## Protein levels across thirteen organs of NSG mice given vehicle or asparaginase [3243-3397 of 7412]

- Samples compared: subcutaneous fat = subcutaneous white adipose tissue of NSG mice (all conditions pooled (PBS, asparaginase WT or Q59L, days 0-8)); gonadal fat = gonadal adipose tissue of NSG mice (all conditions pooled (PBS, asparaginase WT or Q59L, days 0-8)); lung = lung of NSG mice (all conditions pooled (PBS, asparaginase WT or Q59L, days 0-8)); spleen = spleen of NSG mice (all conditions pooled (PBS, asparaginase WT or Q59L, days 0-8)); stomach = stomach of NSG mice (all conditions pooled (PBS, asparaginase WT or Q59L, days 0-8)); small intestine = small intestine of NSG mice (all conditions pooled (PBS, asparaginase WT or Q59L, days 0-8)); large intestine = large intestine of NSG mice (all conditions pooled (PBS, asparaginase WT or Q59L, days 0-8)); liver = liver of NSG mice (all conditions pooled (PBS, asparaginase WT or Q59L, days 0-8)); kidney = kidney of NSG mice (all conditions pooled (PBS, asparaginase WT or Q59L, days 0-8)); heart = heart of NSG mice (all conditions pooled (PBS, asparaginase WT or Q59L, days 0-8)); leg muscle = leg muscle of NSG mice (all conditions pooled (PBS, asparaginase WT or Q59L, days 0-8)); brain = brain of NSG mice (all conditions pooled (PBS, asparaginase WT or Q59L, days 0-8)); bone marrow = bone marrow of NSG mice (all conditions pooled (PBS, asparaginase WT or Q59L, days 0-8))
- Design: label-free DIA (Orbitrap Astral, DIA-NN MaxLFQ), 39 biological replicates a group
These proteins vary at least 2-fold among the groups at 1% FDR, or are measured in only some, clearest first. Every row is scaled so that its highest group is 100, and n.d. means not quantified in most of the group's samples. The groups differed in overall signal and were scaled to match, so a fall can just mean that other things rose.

| gene | protein name | subcutaneous fat | gonadal fat | lung | spleen | stomach | small intestine | large intestine | liver | kidney | heart | leg muscle | brain | bone marrow |
| --- | --- | --- | --- | --- | --- | --- | --- | --- | --- | --- | --- | --- | --- | --- |
| Nudcd3 | NudC domain-containing protein 3 | 48 | 44 | 46 | 41 | 38 | 58 | 32 | 20 | 36 | 29 | 34 | 100 | 47 |
| Ipo5 | Importin-5 | 38 | 38 | 71 | 96 | 52 | 38 | 41 | 24 | 20 | 24 | 22 | 62 | 100 |
| Magi3 | Membrane-associated guanylate kinase, WW and PDZ domain-containing protein 3 | 22 | 20 | 100 | n.d. | 20 | 55 | 29 | 40 | 26 | 30 | n.d. | 47 | n.d. |
| Cdk6 | Cyclin-dependent kinase 6 | n.d. | 20 | 27 | 61 | 24 | n.d. | 22 | 20 | 22 | n.d. | n.d. | n.d. | 100 |
| Xpo1 | Exportin-1 | 35 | 33 | 80 | 100 | 52 | 50 | 47 | 21 | 26 | 30 | 20 | 89 | 82 |
| Trap1 | Heat shock protein 75 kDa, mitochondrial | 59 | 65 | 20 | 28 | 40 | 47 | 36 | 61 | 100 | 60 | 31 | 29 | 33 |
| Rabif | Guanine nucleotide exchange factor MSS4 | 59 | 58 | n.d. | 20 | 43 | n.d. | 61 | 54 | 79 | 100 | 73 | 78 | 34 |
| Ganab | Neutral alpha-glucosidase AB | 100 | 99 | 54 | 40 | 57 | 35 | 94 | 62 | 64 | 24 | 20 | 42 | 43 |
| Parp14 | Protein mono-ADP-ribosyltransferase PARP14 | 31 | 25 | 34 | 47 | 20 | 100 | 31 | 26 | n.d. | n.d. | n.d. | n.d. | 42 |
| Inf2 | Inverted formin-2 | 44 | 39 | 56 | 100 | 23 | n.d. | 32 | 62 | 20 | n.d. | n.d. | 73 | 65 |
| Klc1 | Kinesin light chain 1 | 37 | 31 | 65 | 42 | 38 | 37 | 43 | 21 | 20 | 31 | 32 | 100 | 26 |
| Mtarc2 | Mitochondrial amidoxime reducing component 2 | 74 | 100 | 27 | 21 | 44 | 53 | 38 | 59 | 69 | 20 | 21 | 29 | 20 |
| Pkp4 | Plakophilin-4 | 28 | 30 | 34 | 20 | 32 | n.d. | 25 | 31 | 54 | 34 | n.d. | 100 | n.d. |
| Fxr2 | RNA-binding protein FXR2 | 23 | 24 | 29 | 21 | 29 | n.d. | 24 | 20 | 23 | 49 | 100 | 33 | 20 |
| Med24 | Mediator of RNA polymerase II transcription subunit 24 | n.d. | n.d. | 32 | 57 | 31 | 44 | 32 | 80 | 100 | n.d. | n.d. | 20 | 56 |
| Osbpl8 | Oxysterol-binding protein-related protein 8 | 50 | 43 | 77 | 89 | 36 | n.d. | 20 | 67 | 86 | 27 | n.d. | 100 | 85 |
| Khdrbs3 | KH domain-containing, RNA-binding, signal transduction-associated protein 3 | 20 | n.d. | 24 | 38 | 29 | n.d. | 36 | 35 | 35 | n.d. | n.d. | 100 | n.d. |
| Klhdc7a | Kelch domain-containing protein 7A | 80 | 100 | n.d. | n.d. | 20 | n.d. | n.d. | 37 | 86 | n.d. | n.d. | 24 | n.d. |
| Cracd | Capping protein-inhibiting regulator of actin dynamics | n.d. | n.d. | 20 | 38 | n.d. | 100 | 35 | n.d. | n.d. | n.d. | n.d. | 45 | 23 |
| Vps13c | Intermembrane lipid transfer protein VPS13C | 78 | 100 | 59 | 50 | 58 | 20 | 31 | 27 | 21 | 20 | 21 | 47 | 45 |
| Dennd10 | DENN domain-containing protein 10 | 55 | 62 | 48 | 78 | 57 | 80 | 48 | 70 | 70 | 31 | 20 | 100 | 69 |
| Apaf1 | Apoptotic protease-activating factor 1 | 25 | 20 | 48 | 82 | 25 | 44 | 36 | n.d. | n.d. | n.d. | n.d. | n.d. | 100 |
| Atxn10 | Ataxin-10 | 51 | 62 | 83 | 46 | 47 | 20 | 25 | 41 | 38 | 26 | 20 | 100 | 68 |
| Mecr | Enoyl-[acyl-carrier-protein] reductase, mitochondrial | 100 | 98 | 20 | 27 | 58 | 26 | 56 | 55 | 68 | 84 | 63 | 44 | 27 |
| Atg3 | Ubiquitin-like-conjugating enzyme ATG3 | 90 | 100 | 64 | 69 | 64 | 34 | 45 | 93 | 49 | 20 | 31 | 95 | 63 |
| Flot1 | Flotillin-1 | 52 | 52 | 71 | 34 | 30 | 22 | 32 | 20 | 25 | 31 | 26 | 100 | 40 |
| Eif3l | Eukaryotic translation initiation factor 3 subunit L | 34 | 37 | 44 | 78 | 67 | 33 | 47 | 44 | 25 | 20 | 27 | 31 | 100 |
| Deptor | DEP domain-containing mTOR-interacting protein | 67 | 54 | 39 | 31 | 75 | 40 | 65 | 100 | 42 | n.d. | 69 | 20 | 26 |
| Mrpl10 | Large ribosomal subunit protein uL10m | 34 | 35 | 20 | 30 | 35 | n.d. | 79 | 48 | 75 | 100 | 52 | 57 | 34 |
| Tmx2 | Thioredoxin-related transmembrane protein 2 | 27 | 32 | 20 | 24 | 57 | 47 | 33 | 33 | 36 | 55 | 29 | 100 | 25 |
| Fkbp10 | Peptidyl-prolyl cis-trans isomerase FKBP10 | 100 | 74 | 41 | 49 | 47 | n.d. | 53 | n.d. | 25 | 35 | 41 | 20 | 64 |
| Dnajb2 | DnaJ homolog subfamily B member 2 | 55 | 59 | 38 | 23 | 34 | 31 | 24 | 55 | 50 | 99 | 54 | 100 | 20 |
| Dock4 | Dedicator of cytokinesis protein 4 | 38 | 28 | 100 | 66 | 32 | 38 | 36 | 50 | 41 | 20 | n.d. | 95 | 38 |
| Marcksl1 | MARCKS-related protein | 74 | 31 | 43 | 32 | 48 | 22 | 43 | 91 | 65 | 20 | 35 | 100 | 46 |
| Epn2 | Epsin-2 | 38 | 41 | 94 | 20 | 31 | 27 | 30 | 25 | 26 | 41 | 43 | 100 | n.d. |
| Tm7sf2 | Delta(14)-sterol reductase TM7SF2 | 37 | 34 | 21 | n.d. | 23 | n.d. | 27 | 100 | n.d. | n.d. | n.d. | 20 | n.d. |
| Mfn2 | Mitofusin-2 | 33 | 34 | 22 | 30 | 39 | 27 | 23 | 20 | 27 | 25 | n.d. | 100 | 26 |
| Uap1l1 | UDP-N-acetylhexosamine pyrophosphorylase-like protein 1 | 55 | 44 | 74 | 95 | 72 | n.d. | 47 | 29 | 100 | 20 | 32 | 44 | 86 |
| F11r | Junctional adhesion molecule A | 36 | 52 | 100 | 24 | 37 | 46 | 37 | 21 | 32 | 43 | n.d. | n.d. | 20 |
| Pcyox1l | Prenylcysteine oxidase 1-like | 20 | 23 | 44 | 29 | 50 | n.d. | 32 | n.d. | 21 | n.d. | n.d. | 100 | 40 |
| Fry | Protein furry homolog | 61 | 63 | 31 | 24 | 22 | n.d. | 20 | 58 | 75 | 89 | n.d. | 100 | 42 |
| Mark3 | MAP/microtubule affinity-regulating kinase 3 | 22 | 20 | 36 | 30 | 27 | 27 | 26 | 25 | 32 | n.d. | n.d. | 100 | 21 |
| Ltbp2 | Latent-transforming growth factor beta-binding protein 2 | 35 | 45 | 42 | 20 | n.d. | n.d. | n.d. | 100 | 58 | 39 | n.d. | n.d. | n.d. |
| Evl | Ena/VASP-like protein | 35 | 26 | 39 | 100 | 25 | 24 | 20 | 26 | 21 | 24 | n.d. | 66 | 50 |
| Lrrc40 | Leucine-rich repeat-containing protein 40 | 39 | 40 | 41 | 95 | 60 | 77 | 54 | 39 | 37 | 20 | n.d. | 68 | 100 |
| Lman2 | Vesicular integral-membrane protein VIP36 | 100 | 99 | 67 | 49 | 95 | 50 | 69 | 67 | 57 | 28 | 20 | 37 | 56 |
| Abl2 | Tyrosine-protein kinase ABL2 | n.d. | n.d. | 33 | 35 | 22 | n.d. | 24 | n.d. | 33 | n.d. | n.d. | 100 | 20 |
| Rai14 | Ankycorbin | 40 | 39 | 100 | 52 | 47 | 30 | 31 | 64 | 80 | 27 | 43 | 20 | 32 |
| Sco1 | Protein SCO1 homolog, mitochondrial | 51 | 46 | 37 | 20 | 39 | 26 | 46 | 47 | 31 | 100 | n.d. | 38 | 22 |
| Pcbp3 | Poly(rC)-binding protein 3 | n.d. | 28 | 40 | n.d. | 20 | n.d. | 24 | n.d. | 31 | n.d. | n.d. | 100 | n.d. |
| Exoc3l4 | Exocyst complex component 3-like protein 4 | n.d. | n.d. | 37 | 42 | n.d. | 100 | n.d. | n.d. | 25 | n.d. | n.d. | 20 | 24 |
| Chtop | Chromatin target of PRMT1 protein | 39 | 48 | 22 | 83 | 33 | n.d. | 46 | 22 | 20 | 61 | 33 | 100 | 40 |
| Sipa1l1 | Signal-induced proliferation-associated 1-like protein 1 | 20 | 23 | 33 | 33 | 21 | 46 | 27 | 26 | 47 | n.d. | n.d. | 100 | 25 |
| Skt | Sickle tail protein | 28 | 28 | 49 | 20 | 33 | 49 | 44 | 23 | 26 | 45 | 45 | 100 | n.d. |
| Prim2 | DNA primase large subunit | n.d. | n.d. | n.d. | 77 | 20 | 39 | 22 | n.d. | n.d. | n.d. | n.d. | n.d. | 100 |
| Phldb2 | Pleckstrin homology-like domain family B member 2 | 20 | 24 | 97 | 28 | 42 | 35 | 29 | 67 | 100 | 37 | n.d. | 28 | n.d. |
| Hook2 | Protein Hook homolog 2 | n.d. | 33 | 27 | 42 | 47 | 100 | 50 | 79 | 53 | n.d. | n.d. | 20 | n.d. |
| Acot1 | Acyl-coenzyme A thioesterase 1 | n.d. | n.d. | 39 | 52 | 63 | 57 | 20 | 41 | 100 | 35 | n.d. | 39 | n.d. |
| Uqcc1 | Ubiquinol-cytochrome c reductase complex assembly factor 1 | 26 | 22 | 22 | 20 | 42 | n.d. | 34 | 24 | 39 | 65 | 46 | 100 | 21 |
| Fkbp7 | Peptidyl-prolyl cis-trans isomerase FKBP7 | 100 | 87 | 20 | n.d. | 25 | n.d. | 24 | 39 | 40 | 52 | 32 | n.d. | n.d. |
| Nup50 | Nuclear pore complex protein Nup50 | 56 | 53 | 43 | 97 | 47 | 55 | 59 | 74 | 61 | 20 | n.d. | 34 | 100 |
| Ccdc12 | Coiled-coil domain-containing protein 12 | n.d. | 33 | 37 | 20 | n.d. | 73 | 100 | 52 | 45 | 38 | n.d. | 29 | 31 |
| Pam16 | Mitochondrial import inner membrane translocase subunit TIM16 | 44 | 50 | 24 | 32 | 35 | 20 | 29 | 58 | 57 | 100 | 44 | 60 | 28 |
| Hddc2 | 5'-deoxynucleotidase HDDC2 | 54 | 66 | 28 | 20 | 45 | 52 | 55 | 26 | 53 | 30 | 100 | 67 | 28 |
| Anp32e | Acidic leucine-rich nuclear phosphoprotein 32 family member E | 23 | 28 | 40 | 66 | 24 | 86 | 41 | 23 | 36 | 20 | 31 | 25 | 100 |
| Sirt3 | NAD-dependent protein deacetylase sirtuin-3 | n.d. | n.d. | n.d. | n.d. | 21 | n.d. | n.d. | 80 | 84 | 100 | n.d. | 28 | n.d. |
| Adamtsl5 | ADAMTS-like 5 | 31 | 24 | 29 | n.d. | 21 | n.d. | n.d. | n.d. | n.d. | 100 | n.d. | n.d. | n.d. |
| Srsf5 | Serine/arginine-rich splicing factor 5 | 32 | 35 | 36 | 66 | 37 | 87 | 63 | 100 | 77 | 21 | 21 | 47 | 69 |
| Phlda3 | Pleckstrin homology-like domain family A member 3 | 67 | 100 | n.d. | 21 | 38 | n.d. | n.d. | n.d. | n.d. | n.d. | 43 | 33 | n.d. |
| Flot2 | Flotillin-2 | 63 | 55 | 92 | 36 | 37 | 21 | 36 | 26 | 27 | 35 | 29 | 100 | 41 |
| Stat2 | Signal transducer and activator of transcription 2 | 41 | 35 | 75 | 100 | 43 | 87 | 50 | 46 | n.d. | n.d. | n.d. | 21 | 77 |
| Q9CRC3 | UPF0235 protein C15orf40 homolog | 31 | 52 | 21 | n.d. | 28 | 52 | 45 | 71 | 51 | 100 | 61 | 21 | n.d. |
| Stk11 | Serine/threonine-protein kinase STK11 | 22 | 24 | 36 | 42 | 36 | 28 | 32 | n.d. | 21 | 41 | n.d. | 100 | 45 |
| Rcor1 | REST corepressor 1 | 26 | 32 | 30 | 59 | 42 | 100 | 66 | 45 | 43 | 24 | n.d. | 21 | 72 |
| Mrpl27 | Large ribosomal subunit protein bL27m | 24 | 23 | 23 | 23 | 31 | 45 | 43 | 34 | 42 | 100 | 34 | 42 | 21 |
| Enpp1 | Ectonucleotide pyrophosphatase/phosphodiesterase family member 1 | n.d. | 21 | 27 | 49 | 63 | 38 | 100 | 44 | 54 | 31 | n.d. | 35 | 25 |
| Nedd4 | E3 ubiquitin-protein ligase NEDD4 | 87 | 100 | 39 | 44 | 46 | 31 | 37 | 21 | 24 | 22 | 35 | 22 | 40 |
| Stk10 | Serine/threonine-protein kinase 10 | 45 | 46 | 61 | 81 | 25 | 41 | 43 | 26 | 22 | 21 | n.d. | 21 | 100 |
| Letm1 | Mitochondrial proton/calcium exchanger protein | 50 | 51 | 36 | 25 | 70 | 30 | 63 | 33 | 56 | 51 | 26 | 100 | 21 |
| Flii | Protein flightless-1 homolog | 27 | 28 | 100 | 54 | 50 | 57 | 51 | 36 | 23 | 21 | 22 | 35 | 59 |
| Snrpe | Small nuclear ribonucleoprotein E | 36 | 37 | 35 | 87 | 21 | 57 | 31 | 28 | 24 | 42 | 42 | 39 | 100 |
| Abhd1 | Protein ABHD1 | 100 | 99 | 22 | 21 | 27 | 21 | 22 | 48 | 37 | 39 | 43 | 30 | 27 |
| Wipf1 | WAS/WASL-interacting protein family member 1 | 47 | 33 | 70 | 85 | 22 | 75 | 37 | 35 | 21 | 30 | n.d. | 21 | 100 |
| Osbpl1a | Oxysterol-binding protein-related protein 1 | 35 | 37 | 27 | 38 | 32 | 25 | 21 | 57 | 31 | 90 | 46 | 100 | 36 |
| Mia3 | Transport and Golgi organization protein 1 homolog | 43 | 41 | 35 | 22 | 60 | 53 | 99 | 100 | 47 | 26 | 35 | 29 | 21 |
| Asb2 | Ankyrin repeat and SOCS box protein 2 | n.d. | n.d. | n.d. | 35 | 36 | n.d. | 21 | n.d. | n.d. | 69 | 100 | n.d. | 56 |
| Dusp28 | Dual specificity phosphatase 28 | 32 | 39 | n.d. | n.d. | 21 | n.d. | n.d. | 37 | n.d. | 46 | 100 | 67 | n.d. |
| Cdhr2 | Cadherin-related family member 2 | n.d. | n.d. | n.d. | n.d. | n.d. | 100 | 21 | n.d. | 55 | n.d. | n.d. | n.d. | n.d. |
| Cuedc2 | CUE domain-containing protein 2 | n.d. | 21 | n.d. | 30 | 29 | n.d. | 39 | n.d. | 34 | 98 | 86 | 100 | 37 |
| Nle1 | Notchless protein homolog 1 | 32 | 33 | 22 | 67 | 47 | 100 | 55 | 21 | 22 | n.d. | n.d. | 23 | 93 |
| Chchd7 | Coiled-coil-helix-coiled-coil-helix domain-containing protein 7 | n.d. | n.d. | n.d. | n.d. | 22 | 71 | 21 | n.d. | 30 | 100 | 29 | 23 | n.d. |
| C1qc | Complement C1q subcomponent subunit C | 100 | 56 | 22 | 73 | 21 | n.d. | 21 | 24 | 21 | 25 | n.d. | 51 | 38 |
| Tmed10 | Transmembrane emp24 domain-containing protein 10 | 91 | 90 | 62 | 54 | 100 | 34 | 84 | 40 | 43 | 21 | 24 | 31 | 57 |
| Tsr2 | Pre-rRNA-processing protein TSR2 homolog | 27 | 33 | n.d. | 21 | 26 | n.d. | 36 | 33 | 60 | n.d. | n.d. | 100 | n.d. |
| Jam3 | Junctional adhesion molecule C | 34 | n.d. | n.d. | n.d. | 28 | n.d. | 21 | n.d. | n.d. | n.d. | n.d. | 100 | n.d. |
| Tecr | Very-long-chain enoyl-CoA reductase | 99 | 100 | 72 | 54 | 59 | 56 | 45 | 60 | 43 | 21 | 70 | 64 | 70 |
| Cd74 | H-2 class II histocompatibility antigen gamma chain | 30 | 30 | 96 | 100 | 22 | 48 | 22 | n.d. | 21 | n.d. | n.d. | n.d. | 22 |
| Sh3bp4 | SH3 domain-binding protein 4 | 22 | 21 | 100 | 24 | 30 | n.d. | 21 | n.d. | n.d. | n.d. | n.d. | 23 | n.d. |
| Pip4k2c | Phosphatidylinositol 5-phosphate 4-kinase type-2 gamma | 38 | 37 | 42 | 42 | 55 | 38 | 40 | 21 | 100 | 22 | n.d. | 97 | 36 |
| Hsd17b7 | 3-keto-steroid reductase/17-beta-hydroxysteroid dehydrogenase 7 | 27 | 23 | 27 | n.d. | 38 | 34 | 23 | 100 | 25 | n.d. | n.d. | 25 | 21 |
| Tmem63a | Mechanosensitive cation channel TMEM63A | 30 | 21 | 77 | 38 | 100 | n.d. | 42 | n.d. | n.d. | n.d. | n.d. | 44 | 47 |
| Evi5 | Ecotropic viral integration site 5 protein | n.d. | n.d. | 36 | 31 | 41 | 100 | 65 | 52 | 48 | n.d. | n.d. | 21 | n.d. |
| Tmem35a | Novel acetylcholine receptor chaperone | n.d. | n.d. | n.d. | 56 | 12 | n.d. | n.d. | n.d. | n.d. | n.d. | n.d. | 100 | n.d. |
| Skap2 | Src kinase-associated phosphoprotein 2 | 26 | 23 | 31 | 81 | n.d. | 36 | 21 | 28 | n.d. | n.d. | n.d. | n.d. | 100 |
| Iqcb1 | IQ calmodulin-binding motif-containing protein 1 | n.d. | n.d. | 25 | 37 | 21 | n.d. | 21 | 100 | n.d. | n.d. | n.d. | 54 | n.d. |
| Actl6a | Actin-like protein 6A | 55 | 53 | 59 | 93 | 60 | 80 | 78 | 38 | 48 | 72 | 55 | 21 | 100 |
| Wdfy3 | WD repeat and FYVE domain-containing protein 3 | 28 | 25 | 42 | 61 | 33 | 46 | 21 | 32 | 57 | n.d. | n.d. | 100 | 46 |
| Tmem176b | Transmembrane protein 176B | 27 | 31 | 100 | 40 | 51 | 53 | 41 | 29 | 94 | n.d. | n.d. | n.d. | 21 |
| Cyp3a13 | Cytochrome P450 3A13 | n.d. | n.d. | n.d. | n.d. | 25 | 100 | 21 | 52 | n.d. | n.d. | n.d. | n.d. | n.d. |
| Lrch1 | Leucine-rich repeat and calponin homology domain-containing protein 1 | 27 | 29 | 100 | 54 | 49 | 40 | 38 | 22 | 21 | n.d. | n.d. | 28 | 49 |
| Necap2 | Adaptin ear-binding coat-associated protein 2 | 83 | 69 | 60 | 100 | 26 | n.d. | 30 | 26 | 47 | 21 | 33 | 29 | 96 |
| Cuedc1 | CUE domain-containing protein 1 | 41 | 42 | 21 | n.d. | 28 | n.d. | 41 | n.d. | 21 | 64 | 100 | 30 | n.d. |
| Stag2 | Cohesin subunit SA-2 | 30 | 24 | 59 | 69 | 41 | 68 | 38 | 21 | 30 | n.d. | n.d. | 21 | 100 |
| Npy | Pro-neuropeptide Y | n.d. | n.d. | 25 | n.d. | n.d. | n.d. | 26 | n.d. | n.d. | 100 | n.d. | 52 | 21 |
| Cnst | Consortin | 48 | 34 | 85 | 27 | 46 | n.d. | 56 | n.d. | 31 | 100 | 62 | 47 | 21 |
| Gmip | GEM-interacting protein | n.d. | 27 | 39 | 52 | 29 | 30 | 21 | 22 | n.d. | n.d. | n.d. | n.d. | 100 |
| Pde6d | Retinal rod rhodopsin-sensitive cGMP 3',5'-cyclic phosphodiesterase subunit delta | 38 | 38 | 55 | 31 | 52 | 37 | 60 | 21 | 30 | 64 | 61 | 100 | 40 |
| Cspg4 | Chondroitin sulfate proteoglycan 4 | 100 | 60 | 69 | 21 | 66 | 33 | 64 | n.d. | 28 | 42 | 38 | 33 | 23 |
| Card19 | Caspase recruitment domain-containing protein 19 | 42 | 45 | 55 | 45 | 64 | n.d. | 60 | n.d. | 36 | 100 | 62 | 21 | 39 |
| Prpsap2 | Phosphoribosyl pyrophosphate synthase-associated protein 2 | 33 | 33 | 31 | 60 | 36 | 44 | 40 | 21 | 37 | 23 | 39 | 100 | 36 |
| Cct6a | T-complex protein 1 subunit zeta | 38 | 45 | 44 | 74 | 47 | 46 | 42 | 52 | 37 | 27 | 21 | 68 | 100 |
| Wdr13 | WD repeat-containing protein 13 | 33 | 44 | 40 | 22 | 31 | 21 | 28 | 25 | 30 | 26 | n.d. | 100 | 27 |
| Ttpa | Alpha-tocopherol transfer protein | n.d. | 11 | n.d. | n.d. | n.d. | n.d. | 69 | 100 | 55 | n.d. | n.d. | n.d. | n.d. |
| Mapkapk2 | MAP kinase-activated protein kinase 2 | 46 | 45 | 65 | 81 | 43 | 41 | 39 | 38 | 50 | 60 | 65 | 21 | 100 |
| Arfip1 | Arfaptin-1 | 37 | 36 | 53 | 32 | 73 | 57 | 100 | 40 | 66 | 27 | 28 | 26 | 21 |
| Rps20 | Small ribosomal subunit protein uS10 | 38 | 36 | 36 | 84 | 55 | 56 | 64 | 59 | 32 | 34 | 21 | 21 | 100 |
| Dnah5 | Dynein axonemal heavy chain 5 | 25 | 29 | 100 | 74 | 33 | n.d. | 38 | n.d. | 24 | n.d. | n.d. | 21 | 96 |
| Mien1 | Migration and invasion enhancer 1 | 62 | 61 | 21 | n.d. | 44 | 34 | 40 | 72 | 82 | 79 | n.d. | 100 | n.d. |
| Gpc1 | Glypican-1 | 30 | 26 | 23 | 23 | 24 | n.d. | 29 | n.d. | 21 | 100 | 72 | 67 | 46 |
| Ttc39c | Tetratricopeptide repeat protein 39C | n.d. | n.d. | n.d. | n.d. | n.d. | n.d. | n.d. | 100 | 21 | n.d. | n.d. | 33 | n.d. |
| Sgcb | Beta-sarcoglycan | 79 | 88 | 38 | 21 | 58 | 30 | 40 | n.d. | n.d. | 100 | 68 | 22 | n.d. |
| Erp29 | Endoplasmic reticulum resident protein 29 | 82 | 95 | 21 | 85 | 43 | 40 | 49 | 100 | 69 | 56 | 42 | 65 | 88 |
| Smc1a | Structural maintenance of chromosomes protein 1A | 29 | 29 | 53 | 64 | 43 | 49 | 40 | 28 | 26 | 21 | 28 | 24 | 100 |
| Chmp2b | Charged multivesicular body protein 2b | 68 | 64 | 62 | 26 | 100 | 46 | 90 | 54 | 87 | 76 | 90 | 68 | 21 |
| Cdc23 | Cell division cycle protein 23 homolog | 41 | 48 | 80 | 88 | 57 | n.d. | 46 | 21 | 26 | 26 | n.d. | 70 | 100 |
| Triap1 | TP53-regulated inhibitor of apoptosis 1 | 26 | 24 | 21 | n.d. | 44 | 89 | 65 | 37 | 94 | 100 | 29 | 27 | n.d. |
| Pdp2 | [Pyruvate dehydrogenase [acetyl-transferring]]-phosphatase 2, mitochondrial | 46 | 40 | n.d. | 23 | 29 | 76 | 30 | 24 | 100 | 23 | n.d. | 21 | n.d. |
| Snx27 | Sorting nexin-27 | 37 | 27 | 52 | 45 | 40 | 21 | 29 | 24 | 45 | 25 | 36 | 100 | 48 |
| Mrps22 | Small ribosomal subunit protein mS22 | 48 | 50 | 21 | 41 | 55 | 90 | 62 | 78 | 78 | 100 | 60 | 49 | 46 |
| Dab2ip | Disabled homolog 2-interacting protein | 60 | 52 | 100 | 36 | 42 | 85 | 45 | 28 | 36 | 32 | 45 | 91 | 21 |
| Arxes1/Arxes2 | Adipocyte-related X-chromosome expressed sequence 1 | 80 | 100 | 21 | n.d. | n.d. | n.d. | n.d. | n.d. | n.d. | n.d. | n.d. | 42 | n.d. |
| Clpb | Mitochondrial disaggregase | 39 | 40 | 21 | 35 | 53 | 33 | 38 | 58 | 60 | 100 | 49 | 62 | 35 |
| Rps12 | Small ribosomal subunit protein eS12 | 44 | 39 | 23 | 46 | 38 | 64 | 45 | 100 | 43 | 38 | 27 | 21 | 55 |
| Ocln | Occludin | n.d. | n.d. | 100 | n.d. | 29 | 44 | 39 | 32 | 26 | n.d. | n.d. | 21 | n.d. |
| Scly | Selenocysteine lyase | 35 | 29 | 38 | 37 | 32 | 21 | 39 | 90 | 100 | 36 | 42 | 37 | 39 |
| Fam114a1 | Protein Noxp20 | 60 | 49 | 51 | 44 | 75 | 39 | 100 | 63 | 28 | 40 | 44 | 21 | 37 |
| Cnpy3 | Protein canopy homolog 3 | 46 | 44 | 25 | 21 | 33 | 48 | 34 | 100 | 40 | 34 | n.d. | 29 | 24 |
| Arpc5 | Actin-related protein 2/3 complex subunit 5 | 77 | 51 | 80 | 100 | 60 | 51 | 66 | 29 | 50 | 25 | 21 | 46 | 99 |
| Hmgn5 | High mobility group nucleosome-binding domain-containing protein 5 | 51 | 41 | 50 | 37 | 38 | 93 | 100 | 87 | 66 | 39 | 27 | 21 | 48 |
| Muc1 | Mucin-1 | n.d. | n.d. | 100 | n.d. | 71 | n.d. | n.d. | n.d. | 17 | n.d. | n.d. | n.d. | n.d. |
| Nos3 | Nitric oxide synthase 3 | 100 | 93 | 54 | 43 | n.d. | n.d. | 39 | n.d. | n.d. | 40 | n.d. | 20 | 78 |
| Setd2 | Histone-lysine N-methyltransferase SETD2 | n.d. | n.d. | n.d. | n.d. | n.d. | 21 | 37 | 21 | n.d. | 100 | n.d. | 29 | 26 |
| Ctdspl | CTD small phosphatase-like protein | 29 | 28 | 100 | 30 | 23 | n.d. | 21 | n.d. | 23 | n.d. | n.d. | n.d. | 25 |
| Frg1 | Protein FRG1 | 44 | 32 | 56 | 44 | 41 | 100 | 68 | 35 | 29 | 27 | 38 | 21 | 73 |
| Acss2 | Acetyl-coenzyme A synthetase, cytoplasmic | 46 | 45 | 25 | 32 | 30 | 46 | 62 | 54 | 100 | 24 | 42 | 21 | 35 |